== Human plasma lipid profile before and after a gamma-linolenic acid-rich or control fat test meal ==

In a blinded, placebo-controlled crossover study, seven healthy adults ate a test meal containing either borage oil, which is rich in gamma-linolenic acid (GLA, an omega-6 18:3 fatty acid), or a control blend of corn, safflower, sunflower and olive oils. Each volunteer repeated each meal on separate days. Plasma taken before the meal and 2 and 4 hours after it was profiled by reversed-phase LC-MS lipidomics. Dietary fat enters the blood mainly as triacylglycerols carried in chylomicrons, so plasma triacylglycerol species tend to reflect the fatty acids just eaten.

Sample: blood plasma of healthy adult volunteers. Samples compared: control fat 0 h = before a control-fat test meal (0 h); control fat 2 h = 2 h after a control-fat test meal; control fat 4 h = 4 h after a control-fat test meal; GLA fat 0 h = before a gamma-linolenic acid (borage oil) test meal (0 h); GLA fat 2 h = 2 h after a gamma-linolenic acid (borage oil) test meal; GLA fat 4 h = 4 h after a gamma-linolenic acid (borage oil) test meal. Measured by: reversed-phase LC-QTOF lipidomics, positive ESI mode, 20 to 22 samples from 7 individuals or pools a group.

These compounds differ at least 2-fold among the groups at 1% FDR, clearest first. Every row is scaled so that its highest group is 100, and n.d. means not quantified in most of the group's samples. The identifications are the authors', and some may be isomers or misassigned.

TG 48:5: control fat 0 h = 2, control fat 2 h = 23, control fat 4 h = 13, GLA fat 0 h = 2, GLA fat 2 h = 100, GLA fat 4 h = 90; TG 42:2: control fat 0 h = 2, control fat 2 h = 100, control fat 4 h = 68, GLA fat 0 h = 2, GLA fat 2 h = 86, GLA fat 4 h = 51; TG 54:8: control fat 0 h = 3, control fat 2 h = 6, control fat 4 h = 4, GLA fat 0 h = 3, GLA fat 2 h = 100, GLA fat 4 h = 94; TG 60:4: control fat 0 h = 4, control fat 2 h = 12, control fat 4 h = 8, GLA fat 0 h = 5, GLA fat 2 h = 100, GLA fat 4 h = 80; TG 58:4: control fat 0 h = 4, control fat 2 h = 8, control fat 4 h = 7, GLA fat 0 h = 5, GLA fat 2 h = 100, GLA fat 4 h = 73; TG 48:6: control fat 0 h = 5, control fat 2 h = 6, control fat 4 h = 5, GLA fat 0 h = 4, GLA fat 2 h = 100, GLA fat 4 h = 90; TG 48:4: control fat 0 h = 3, control fat 2 h = 88, control fat 4 h = 55, GLA fat 0 h = 4, GLA fat 2 h = 100, GLA fat 4 h = 99; TG 60:6: control fat 0 h = 6, control fat 2 h = 11, control fat 4 h = 6, GLA fat 0 h = 8, GLA fat 2 h = 100, GLA fat 4 h = 75; TG 42:3: control fat 0 h = 6, control fat 2 h = 34, control fat 4 h = 20, GLA fat 0 h = 5, GLA fat 2 h = 100, GLA fat 4 h = 78; TG 42:1: control fat 0 h = 5, control fat 2 h = 100, control fat 4 h = 57, GLA fat 0 h = 4, GLA fat 2 h = 53, GLA fat 4 h = 33; TG 60:5: control fat 0 h = 10, control fat 2 h = 16, control fat 4 h = 15, GLA fat 0 h = 10, GLA fat 2 h = 92, GLA fat 4 h = 100; TG 60:3: control fat 0 h = 7, control fat 2 h = 44, control fat 4 h = 31, GLA fat 0 h = 6, GLA fat 2 h = 100, GLA fat 4 h = 78; TG 58:5: control fat 0 h = 8, control fat 2 h = 12, control fat 4 h = 12, GLA fat 0 h = 9, GLA fat 2 h = 100, GLA fat 4 h = 81; TG 58:3: control fat 0 h = 6, control fat 2 h = 49, control fat 4 h = 32, GLA fat 0 h = 8, GLA fat 2 h = 100, GLA fat 4 h = 77; TG 62:4: control fat 0 h = 8, control fat 2 h = 10, control fat 4 h = 13, GLA fat 0 h = 7, GLA fat 2 h = 100, GLA fat 4 h = 68.
TG 44:2: control fat 0 h = 5, control fat 2 h = 100, control fat 4 h = 61, GLA fat 0 h = 6, GLA fat 2 h = 83, GLA fat 4 h = 61; TG 54:7: control fat 0 h = 6, control fat 2 h = 16, control fat 4 h = 12, GLA fat 0 h = 7, GLA fat 2 h = 100, GLA fat 4 h = 78; TG 46:2: control fat 0 h = 5, control fat 2 h = 100, control fat 4 h = 61, GLA fat 0 h = 6, GLA fat 2 h = 82, GLA fat 4 h = 68; TG 46:3: control fat 0 h = 7, control fat 2 h = 50, control fat 4 h = 33, GLA fat 0 h = 7, GLA fat 2 h = 100, GLA fat 4 h = 95; TG 62:3: control fat 0 h = 10, control fat 2 h = 28, control fat 4 h = 26, GLA fat 0 h = 11, GLA fat 2 h = 100, GLA fat 4 h = 69; TG 48:3: control fat 0 h = 6, control fat 2 h = 100, control fat 4 h = 62, GLA fat 0 h = 7, GLA fat 2 h = 63, GLA fat 4 h = 57; TG 50:6: control fat 0 h = 8, control fat 2 h = 32, control fat 4 h = 28, GLA fat 0 h = 9, GLA fat 2 h = 93, GLA fat 4 h = 100; TG 46:4: control fat 0 h = 8, control fat 2 h = 98, control fat 4 h = 59, GLA fat 0 h = 10, GLA fat 2 h = 100, GLA fat 4 h = 75; TG 40:1: control fat 0 h = 12, control fat 2 h = 100, control fat 4 h = 54, GLA fat 0 h = 11, GLA fat 2 h = 56, GLA fat 4 h = 37; TG 58:2: control fat 0 h = 14, control fat 2 h = 62, control fat 4 h = 45, GLA fat 0 h = 14, GLA fat 2 h = 92, GLA fat 4 h = 100; TG 56:10: control fat 0 h = 20, control fat 2 h = 15, control fat 4 h = 22, GLA fat 0 h = 22, GLA fat 2 h = 64, GLA fat 4 h = 100; TG 52:6: control fat 0 h = 9, control fat 2 h = 12, control fat 4 h = 13, GLA fat 0 h = 9, GLA fat 2 h = 100, GLA fat 4 h = 98; TG 44:1: control fat 0 h = 8, control fat 2 h = 100, control fat 4 h = 63, GLA fat 0 h = 8, GLA fat 2 h = 57, GLA fat 4 h = 47; TG 64:3: control fat 0 h = 13, control fat 2 h = 15, control fat 4 h = 18, GLA fat 0 h = 14, GLA fat 2 h = 100, GLA fat 4 h = 73; TG 46:5: control fat 0 h = 15, control fat 2 h = 29, control fat 4 h = 24, GLA fat 0 h = 15, GLA fat 2 h = 100, GLA fat 4 h = 77.
TG 46:1: control fat 0 h = 7, control fat 2 h = 100, control fat 4 h = 54, GLA fat 0 h = 10, GLA fat 2 h = 57, GLA fat 4 h = 40; TG 56:2: control fat 0 h = 14, control fat 2 h = 80, control fat 4 h = 53, GLA fat 0 h = 15, GLA fat 2 h = 100, GLA fat 4 h = 82; TG 40:0: control fat 0 h = 15, control fat 2 h = 100, control fat 4 h = 60, GLA fat 0 h = 15, GLA fat 2 h = 75, GLA fat 4 h = 48; TG 44:0: control fat 0 h = 11, control fat 2 h = 100, control fat 4 h = 55, GLA fat 0 h = 12, GLA fat 2 h = 84, GLA fat 4 h = 56; TG 50:5: control fat 0 h = 10, control fat 2 h = 32, control fat 4 h = 25, GLA fat 0 h = 10, GLA fat 2 h = 89, GLA fat 4 h = 100; TG 56:3: control fat 0 h = 15, control fat 2 h = 50, control fat 4 h = 34, GLA fat 0 h = 15, GLA fat 2 h = 100, GLA fat 4 h = 76; TG 42:0: control fat 0 h = 14, control fat 2 h = 100, control fat 4 h = 59, GLA fat 0 h = 15, GLA fat 2 h = 85, GLA fat 4 h = 58; TG 56:4: control fat 0 h = 20, control fat 2 h = 39, control fat 4 h = 37, GLA fat 0 h = 22, GLA fat 2 h = 100, GLA fat 4 h = 86; TG 60:2: control fat 0 h = 17, control fat 2 h = 96, control fat 4 h = 74, GLA fat 0 h = 18, GLA fat 2 h = 100, GLA fat 4 h = 70; TG 56:1: control fat 0 h = 21, control fat 2 h = 100, control fat 4 h = 71, GLA fat 0 h = 21, GLA fat 2 h = 93, GLA fat 4 h = 77; TG 56:9: control fat 0 h = 23, control fat 2 h = 26, control fat 4 h = 26, GLA fat 0 h = 24, GLA fat 2 h = 79, GLA fat 4 h = 100; DG 36:5: control fat 0 h = 39, control fat 2 h = 37, control fat 4 h = 38, GLA fat 0 h = 37, GLA fat 2 h = 75, GLA fat 4 h = 100; LPC 18:3: control fat 0 h = 33, control fat 2 h = 32, control fat 4 h = 29, GLA fat 0 h = 35, GLA fat 2 h = 63, GLA fat 4 h = 100; TG 58:1: control fat 0 h = 20, control fat 2 h = 100, control fat 4 h = 72, GLA fat 0 h = 21, GLA fat 2 h = 71, GLA fat 4 h = 50; TG 58:6: control fat 0 h = 29, control fat 2 h = 35, control fat 4 h = 33, GLA fat 0 h = 26, GLA fat 2 h = 100, GLA fat 4 h = 92.
TG 54:6: control fat 0 h = 17, control fat 2 h = 62, control fat 4 h = 46, GLA fat 0 h = 17, GLA fat 2 h = 100, GLA fat 4 h = 97; TG 59:3: control fat 0 h = 25, control fat 2 h = 100, control fat 4 h = 72, GLA fat 0 h = 22, GLA fat 2 h = 89, GLA fat 4 h = 61; TG 54:4: control fat 0 h = 26, control fat 2 h = 100, control fat 4 h = 76, GLA fat 0 h = 24, GLA fat 2 h = 61, GLA fat 4 h = 55; TG 54:5: control fat 0 h = 23, control fat 2 h = 100, control fat 4 h = 71, GLA fat 0 h = 23, GLA fat 2 h = 72, GLA fat 4 h = 71; TG 52:5: control fat 0 h = 20, control fat 2 h = 42, control fat 4 h = 34, GLA fat 0 h = 20, GLA fat 2 h = 94, GLA fat 4 h = 100; TG 56:0: control fat 0 h = 39, control fat 2 h = 100, control fat 4 h = 76, GLA fat 0 h = 36, GLA fat 2 h = 86, GLA fat 4 h = 71; TG 54:3: control fat 0 h = 33, control fat 2 h = 100, control fat 4 h = 73, GLA fat 0 h = 35, GLA fat 2 h = 64, GLA fat 4 h = 52; PC 34:3: control fat 0 h = 38, control fat 2 h = 47, control fat 4 h = 48, GLA fat 0 h = 48, GLA fat 2 h = 74, GLA fat 4 h = 100; TG 62:2: control fat 0 h = 30, control fat 2 h = 77, control fat 4 h = 66, GLA fat 0 h = 30, GLA fat 2 h = 100, GLA fat 4 h = 75; TG 57:2: control fat 0 h = 36, control fat 2 h = 100, control fat 4 h = 72, GLA fat 0 h = 40, GLA fat 2 h = 84, GLA fat 4 h = 58; LPE 18:2: control fat 0 h = 49, control fat 2 h = 90, control fat 4 h = 90, GLA fat 0 h = 57, GLA fat 2 h = 100, GLA fat 4 h = 95.

The most variable lipids are almost all triacylglycerols that stay low before either meal and rise afterwards. Highly unsaturated species such as TG 54:8, TG 54:7 and TG 48:5 peak after the borage-oil meal, consistent with GLA being built into them, and LPC 18:3 is also highest 4 hours after that meal, while several shorter, more saturated species such as TG 42:1 and TG 40:1 peak 2 hours after the control meal. Lipids are given as sum compositions, so an 18:3 chain could be GLA or alpha-linolenic acid. The 20–22 samples per group are repeated test days from the same seven volunteers, not independent individuals.